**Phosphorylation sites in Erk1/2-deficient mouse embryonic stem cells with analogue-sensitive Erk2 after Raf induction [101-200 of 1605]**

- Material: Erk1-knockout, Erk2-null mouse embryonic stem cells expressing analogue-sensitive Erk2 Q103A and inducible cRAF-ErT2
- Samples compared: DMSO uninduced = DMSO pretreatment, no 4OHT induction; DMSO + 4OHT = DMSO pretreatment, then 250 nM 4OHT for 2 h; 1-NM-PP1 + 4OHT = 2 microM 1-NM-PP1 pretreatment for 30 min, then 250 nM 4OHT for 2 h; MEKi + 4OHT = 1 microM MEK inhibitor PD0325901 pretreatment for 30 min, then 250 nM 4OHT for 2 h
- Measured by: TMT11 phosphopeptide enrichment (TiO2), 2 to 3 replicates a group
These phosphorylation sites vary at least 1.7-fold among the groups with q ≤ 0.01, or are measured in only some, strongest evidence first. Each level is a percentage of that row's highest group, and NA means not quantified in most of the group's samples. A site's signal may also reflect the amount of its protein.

- GPS1 S474 [Q13098]; DMSO uninduced = 30, DMSO + 4OHT = 100, 1-NM-PP1 + 4OHT = 32, MEKi + 4OHT = 22
- Dennd4c Y1235 [A6H8H2]; DMSO uninduced = 21, DMSO + 4OHT = 100, 1-NM-PP1 + 4OHT = 25, MEKi + 4OHT = 20
- Inpp5k S301 [Q8C5L6]; DMSO uninduced = 17, DMSO + 4OHT = 100, 1-NM-PP1 + 4OHT = 26, MEKi + 4OHT = 20
- Jarid2 T209 [Q62315]; DMSO uninduced = 100, DMSO + 4OHT = 96, 1-NM-PP1 + 4OHT = 37, MEKi + 4OHT = 7
- Ythdc1 S119 [E9Q5K9]; DMSO uninduced = 14, DMSO + 4OHT = 100, 1-NM-PP1 + 4OHT = 26, MEKi + 4OHT = 14
- Toe1 S288 [Q9D2E2]; DMSO uninduced = 100, DMSO + 4OHT = 34, 1-NM-PP1 + 4OHT = 28, MEKi + 4OHT = 20
- Dlc1 S98 [Q9R0Z9]; DMSO uninduced = 66, DMSO + 4OHT = 75, 1-NM-PP1 + 4OHT = 100, MEKi + 4OHT = 16
- Spen S1283 [Q62504]; DMSO uninduced = 31, DMSO + 4OHT = 100, 1-NM-PP1 + 4OHT = 42, MEKi + 4OHT = 20
- Herc1 S2718 [E9PZP8]; DMSO uninduced = 31, DMSO + 4OHT = 100, 1-NM-PP1 + 4OHT = 40, MEKi + 4OHT = 21
- Bod1l S634 [E9Q6J5]; DMSO uninduced = 38, DMSO + 4OHT = 100, 1-NM-PP1 + 4OHT = 39, MEKi + 4OHT = 15
- Trim24 S1043 [Q64127]; DMSO uninduced = 43, DMSO + 4OHT = 100, 1-NM-PP1 + 4OHT = 27, MEKi + 4OHT = 12
- She T66 [Q8BSD5]; DMSO uninduced = 11, DMSO + 4OHT = 100, 1-NM-PP1 + 4OHT = 28, MEKi + 4OHT = 10
- Igf2r S2471 [Q07113]; DMSO uninduced = 19, DMSO + 4OHT = 100, 1-NM-PP1 + 4OHT = 29, MEKi + 4OHT = 23
- RPS6 S242 [P62753]; DMSO uninduced = 100, DMSO + 4OHT = 76, 1-NM-PP1 + 4OHT = 34, MEKi + 4OHT = 16
- Iws1 S667 [Q8C1D8]; DMSO uninduced = 31, DMSO + 4OHT = 100, 1-NM-PP1 + 4OHT = 39, MEKi + 4OHT = 19
- Srrt S26 [Q99MR6]; DMSO uninduced = 100, DMSO + 4OHT = 39, 1-NM-PP1 + 4OHT = 27, MEKi + 4OHT = 13
- OXR1 S202 [Q8N573]; DMSO uninduced = 25, DMSO + 4OHT = 100, 1-NM-PP1 + 4OHT = 44, MEKi + 4OHT = 25
- Gys1 S698 and/or S702 [Q9Z1E4]; DMSO uninduced = 100, DMSO + 4OHT = 64, 1-NM-PP1 + 4OHT = 34, MEKi + 4OHT = 5
- Zc3h11a S741 [Q6NZF1]; DMSO uninduced = 31, DMSO + 4OHT = 100, 1-NM-PP1 + 4OHT = 33, MEKi + 4OHT = 16
- Bclaf1 S127 [Q8K019]; DMSO uninduced = 100, DMSO + 4OHT = 22, 1-NM-PP1 + 4OHT = 25, MEKi + 4OHT = 12
- Ranbp2 T2342 [Q9ERU9]; DMSO uninduced = 33, DMSO + 4OHT = 100, 1-NM-PP1 + 4OHT = 58, MEKi + 4OHT = 22
- Mprip S617 [P97434]; DMSO uninduced = 24, DMSO + 4OHT = 100, 1-NM-PP1 + 4OHT = 33, MEKi + 4OHT = 28
- Larp1 T1048 [Q6ZQ58]; DMSO uninduced = 35, DMSO + 4OHT = 100, 1-NM-PP1 + 4OHT = 36, MEKi + 4OHT = 16
- Hps1 S282 [O08983]; DMSO uninduced = 21, DMSO + 4OHT = 100, 1-NM-PP1 + 4OHT = 28, MEKi + 4OHT = 18
- Tbc1d1 S489 [Q60949]; DMSO uninduced = 19, DMSO + 4OHT = 100, 1-NM-PP1 + 4OHT = 41, MEKi + 4OHT = 32
- Fbxo38 S624 [Q8BMI0]; DMSO uninduced = 26, DMSO + 4OHT = 100, 1-NM-PP1 + 4OHT = 24, MEKi + 4OHT = 17
- OXR1 T203 [Q8N573]; DMSO uninduced = 22, DMSO + 4OHT = 100, 1-NM-PP1 + 4OHT = 32, MEKi + 4OHT = 26
- Ripk2 S412 [P58801]; DMSO uninduced = 100, DMSO + 4OHT = 63, 1-NM-PP1 + 4OHT = 21, MEKi + 4OHT = 76
- Syn1 S62 [O88935]; DMSO uninduced = 22, DMSO + 4OHT = 100, 1-NM-PP1 + 4OHT = 29, MEKi + 4OHT = 34
- Mical1 S794 [Q8VDP3]; DMSO uninduced = 6, DMSO + 4OHT = 14, 1-NM-PP1 + 4OHT = 9, MEKi + 4OHT = 100
- Nup153 S331 [E9Q3G8]; DMSO uninduced = 27, DMSO + 4OHT = 100, 1-NM-PP1 + 4OHT = 30, MEKi + 4OHT = 26
- Zc3h11a S750 [Q6NZF1]; DMSO uninduced = 40, DMSO + 4OHT = 100, 1-NM-PP1 + 4OHT = 40, MEKi + 4OHT = 23
- Pex1 S1210 [Q5BL07]; DMSO uninduced = 24, DMSO + 4OHT = 100, 1-NM-PP1 + 4OHT = 31, MEKi + 4OHT = 23
- Golph3 S35 [Q9CRA5]; DMSO uninduced = 100, DMSO + 4OHT = 51, 1-NM-PP1 + 4OHT = 23, MEKi + 4OHT = 12
- Raf1 S296 [Q99N57]; DMSO uninduced = 28, DMSO + 4OHT = 100, 1-NM-PP1 + 4OHT = 41, MEKi + 4OHT = 18
- Gigyf2 S30 [Q6Y7W8]; DMSO uninduced = 27, DMSO + 4OHT = 100, 1-NM-PP1 + 4OHT = 46, MEKi + 4OHT = 33
- Ank3 S1451 [G5E8K5]; DMSO uninduced = 27, DMSO + 4OHT = 100, 1-NM-PP1 + 4OHT = 23, MEKi + 4OHT = 8
- Ik S402 [Q9Z1M8]; DMSO uninduced = 22, DMSO + 4OHT = 100, 1-NM-PP1 + 4OHT = 25, MEKi + 4OHT = 18
- Sipa1l2 S1472 [Q80TE4]; DMSO uninduced = 24, DMSO + 4OHT = 100, 1-NM-PP1 + 4OHT = 32, MEKi + 4OHT = 26
- Hectd1 S1392 [Q69ZR2]; DMSO uninduced = 34, DMSO + 4OHT = 100, 1-NM-PP1 + 4OHT = 52, MEKi + 4OHT = 18
- Peg10 S307 [Q7TN75]; DMSO uninduced = 24, DMSO + 4OHT = 100, 1-NM-PP1 + 4OHT = 28, MEKi + 4OHT = 23
- Cep85 S50 [Q8BMK0]; DMSO uninduced = 20, DMSO + 4OHT = 100, 1-NM-PP1 + 4OHT = 59, MEKi + 4OHT = 56
- Zc3h11a T744 [Q6NZF1]; DMSO uninduced = 28, DMSO + 4OHT = 100, 1-NM-PP1 + 4OHT = 31, MEKi + 4OHT = 23
- Relb S552 [Q04863]; DMSO uninduced = 24, DMSO + 4OHT = 100, 1-NM-PP1 + 4OHT = 37, MEKi + 4OHT = 18
- R3hdm2 S381 [Q80TM6]; DMSO uninduced = 8, DMSO + 4OHT = 45, 1-NM-PP1 + 4OHT = 37, MEKi + 4OHT = 100
- Fancd2 S10 [Q80V62]; DMSO uninduced = 41, DMSO + 4OHT = 100, 1-NM-PP1 + 4OHT = 56, MEKi + 4OHT = 12
- FCHSD1 S425 and/or S430 [Q86WN1]; DMSO uninduced = 25, DMSO + 4OHT = 100, 1-NM-PP1 + 4OHT = 28, MEKi + 4OHT = 21
- Akap12 S895 [Q9WTQ5]; DMSO uninduced = 23, DMSO + 4OHT = 100, 1-NM-PP1 + 4OHT = 38, MEKi + 4OHT = 26
- Mlh1 S422 [Q9JK91]; DMSO uninduced = 100, DMSO + 4OHT = 68, 1-NM-PP1 + 4OHT = 47, MEKi + 4OHT = 21
- Nsd1 S400 [O88491]; DMSO uninduced = 97, DMSO + 4OHT = 100, 1-NM-PP1 + 4OHT = 23, MEKi + 4OHT = 10
- Tgs1 S849 [Q923W1]; DMSO uninduced = 26, DMSO + 4OHT = 100, 1-NM-PP1 + 4OHT = 29, MEKi + 4OHT = 18
- Ccnf S577 [P51944]; DMSO uninduced = 100, DMSO + 4OHT = 65, 1-NM-PP1 + 4OHT = 22, MEKi + 4OHT = 7
- Dync1li1 T512 [Q8R1Q8]; DMSO uninduced = 28, DMSO + 4OHT = 100, 1-NM-PP1 + 4OHT = 29, MEKi + 4OHT = 20
- Tns3 S745 [Q5SSZ5]; DMSO uninduced = 24, DMSO + 4OHT = 100, 1-NM-PP1 + 4OHT = 35, MEKi + 4OHT = 21
- Dmxl1 S922 [Q6PNC0]; DMSO uninduced = 21, DMSO + 4OHT = 100, 1-NM-PP1 + 4OHT = 28, MEKi + 4OHT = 25
- Myh9 T1939 [Q8VDD5]; DMSO uninduced = 38, DMSO + 4OHT = 100, 1-NM-PP1 + 4OHT = 30, MEKi + 4OHT = 19
- Palld S901 [Q9ET54]; DMSO uninduced = 27, DMSO + 4OHT = 100, 1-NM-PP1 + 4OHT = 43, MEKi + 4OHT = 19
- Shq1 S553 [Q7TMX5]; DMSO uninduced = 19, DMSO + 4OHT = 100, 1-NM-PP1 + 4OHT = 27, MEKi + 4OHT = 13
- Syn1 S67 [O88935]; DMSO uninduced = 24, DMSO + 4OHT = 100, 1-NM-PP1 + 4OHT = 33, MEKi + 4OHT = 37
- Ahnak S5563 [E9Q616]; DMSO uninduced = 26, DMSO + 4OHT = 100, 1-NM-PP1 + 4OHT = 51, MEKi + 4OHT = 25
- Rbm15 S124 [Q0VBL3]; DMSO uninduced = 27, DMSO + 4OHT = 100, 1-NM-PP1 + 4OHT = 47, MEKi + 4OHT = 23
- Zfp36l2 S127 [P23949]; DMSO uninduced = 22, DMSO + 4OHT = 100, 1-NM-PP1 + 4OHT = 37, MEKi + 4OHT = 16
- Bclaf1 S125 [Q8K019]; DMSO uninduced = 100, DMSO + 4OHT = 25, 1-NM-PP1 + 4OHT = 28, MEKi + 4OHT = 15
- Dennd4c S1221 [A6H8H2]; DMSO uninduced = 12, DMSO + 4OHT = 100, 1-NM-PP1 + 4OHT = 26, MEKi + 4OHT = 22
- Hook1 S167 [Q8BIL5]; DMSO uninduced = 24, DMSO + 4OHT = 100, 1-NM-PP1 + 4OHT = 33, MEKi + 4OHT = 29
- Cbx5 S93 [Q61686]; DMSO uninduced = 31, DMSO + 4OHT = 100, 1-NM-PP1 + 4OHT = 38, MEKi + 4OHT = 24
- Ctps1 S587 [P70698]; DMSO uninduced = 23, DMSO + 4OHT = 100, 1-NM-PP1 + 4OHT = 58, MEKi + 4OHT = 40
- Hectd1 S1574 [Q69ZR2]; DMSO uninduced = 24, DMSO + 4OHT = 14, 1-NM-PP1 + 4OHT = 22, MEKi + 4OHT = 100
- Safb S577 and/or S579 [D3YXK2]; DMSO uninduced = 100, DMSO + 4OHT = 42, 1-NM-PP1 + 4OHT = 29, MEKi + 4OHT = 15
- Ehbp1 S1061 [Q69ZW3]; DMSO uninduced = 39, DMSO + 4OHT = 100, 1-NM-PP1 + 4OHT = 58, MEKi + 4OHT = 11
- Ythdc1 S118 [E9Q5K9]; DMSO uninduced = 25, DMSO + 4OHT = 100, 1-NM-PP1 + 4OHT = 36, MEKi + 4OHT = 19
- Hectd1 S1395 [Q69ZR2]; DMSO uninduced = 29, DMSO + 4OHT = 100, 1-NM-PP1 + 4OHT = 55, MEKi + 4OHT = 23
- ZFP36L1 S92 [Q07352]; DMSO uninduced = 25, DMSO + 4OHT = 100, 1-NM-PP1 + 4OHT = 36, MEKi + 4OHT = 16
- Mvb12a S161 [Q78HU3]; DMSO uninduced = 27, DMSO + 4OHT = 100, 1-NM-PP1 + 4OHT = 32, MEKi + 4OHT = 26
- Arhgef1 S905 [Q61210]; DMSO uninduced = 26, DMSO + 4OHT = 100, 1-NM-PP1 + 4OHT = 35, MEKi + 4OHT = 29
- Rptor S719 [Q8K4Q0]; DMSO uninduced = 29, DMSO + 4OHT = 100, 1-NM-PP1 + 4OHT = 32, MEKi + 4OHT = 27
- RPS6 S244 [P62753]; DMSO uninduced = 76, DMSO + 4OHT = 100, 1-NM-PP1 + 4OHT = 39, MEKi + 4OHT = 22
- RPS6 S236 [P62753]; DMSO uninduced = 43, DMSO + 4OHT = 100, 1-NM-PP1 + 4OHT = 32, MEKi + 4OHT = 18
- Naa38 S25 [Q9D2U5]; DMSO uninduced = 100, DMSO + 4OHT = 18, 1-NM-PP1 + 4OHT = 27, MEKi + 4OHT = 62
- Polr3c S204 [Q9D483]; DMSO uninduced = 100, DMSO + 4OHT = 70, 1-NM-PP1 + 4OHT = 25, MEKi + 4OHT = 8
- Nab2 S162 [Q61127]; DMSO uninduced = 35, DMSO + 4OHT = 100, 1-NM-PP1 + 4OHT = 38, MEKi + 4OHT = 27
- Polr2m S164 [Q6P6I6]; DMSO uninduced = 19, DMSO + 4OHT = 100, 1-NM-PP1 + 4OHT = 28, MEKi + 4OHT = 18
- Eif4b S495 [Q8BGD9]; DMSO uninduced = 25, DMSO + 4OHT = 100, 1-NM-PP1 + 4OHT = 27, MEKi + 4OHT = 28
- Rhbdf2 S83 [Q80WQ6]; DMSO uninduced = 18, DMSO + 4OHT = 100, 1-NM-PP1 + 4OHT = 55, MEKi + 4OHT = 45
- Aspscr1 S279 [Q8VBT9]; DMSO uninduced = 29, DMSO + 4OHT = 100, 1-NM-PP1 + 4OHT = 36, MEKi + 4OHT = 29
- Anp32a/Anp32c S17 [O35381]; DMSO uninduced = 29, DMSO + 4OHT = 100, 1-NM-PP1 + 4OHT = 30, MEKi + 4OHT = 22
- Zc3h14 S132 [Q8BJ05]; DMSO uninduced = 40, DMSO + 4OHT = 100, 1-NM-PP1 + 4OHT = 34, MEKi + 4OHT = 21
- Tcf20 S1819 [Q9EPQ8]; DMSO uninduced = 100, DMSO + 4OHT = 51, 1-NM-PP1 + 4OHT = 25, MEKi + 4OHT = 11
- Def6 S597 [Q8C2K1]; DMSO uninduced = 27, DMSO + 4OHT = 100, 1-NM-PP1 + 4OHT = 43, MEKi + 4OHT = 38
- Arhgap35 T1173 [Q91YM2]; DMSO uninduced = 22, DMSO + 4OHT = 100, 1-NM-PP1 + 4OHT = 36, MEKi + 4OHT = 27
- Ppp1r12a S507 [Q9DBR7]; DMSO uninduced = 32, DMSO + 4OHT = 100, 1-NM-PP1 + 4OHT = 54, MEKi + 4OHT = 28
- Frmd4a S699 [Q8BIE6]; DMSO uninduced = 34, DMSO + 4OHT = 100, 1-NM-PP1 + 4OHT = 32, MEKi + 4OHT = 14
- Mtmr14 S644 [Q8VEL2]; DMSO uninduced = 28, DMSO + 4OHT = 100, 1-NM-PP1 + 4OHT = 29, MEKi + 4OHT = 26
- Trim24 T1044 [Q64127]; DMSO uninduced = 58, DMSO + 4OHT = 100, 1-NM-PP1 + 4OHT = 27, MEKi + 4OHT = 15
- Zc3h11a S740 [Q6NZF1]; DMSO uninduced = 33, DMSO + 4OHT = 100, 1-NM-PP1 + 4OHT = 37, MEKi + 4OHT = 26
- Zc3h11a S294 [Q6NZF1]; DMSO uninduced = 23, DMSO + 4OHT = 100, 1-NM-PP1 + 4OHT = 32, MEKi + 4OHT = 15
- Shq1 S556 [Q7TMX5]; DMSO uninduced = 23, DMSO + 4OHT = 100, 1-NM-PP1 + 4OHT = 32, MEKi + 4OHT = 15
- GNAS S995 [Q5JWF2]; DMSO uninduced = 100, DMSO + 4OHT = 55, 1-NM-PP1 + 4OHT = 36, MEKi + 4OHT = 19
- Mdc1 S157 [Q5PSV9]; DMSO uninduced = 33, DMSO + 4OHT = 100, 1-NM-PP1 + 4OHT = 43, MEKi + 4OHT = 28
- Otud5 S426 [Q3U2S4]; DMSO uninduced = 34, DMSO + 4OHT = 100, 1-NM-PP1 + 4OHT = 37, MEKi + 4OHT = 28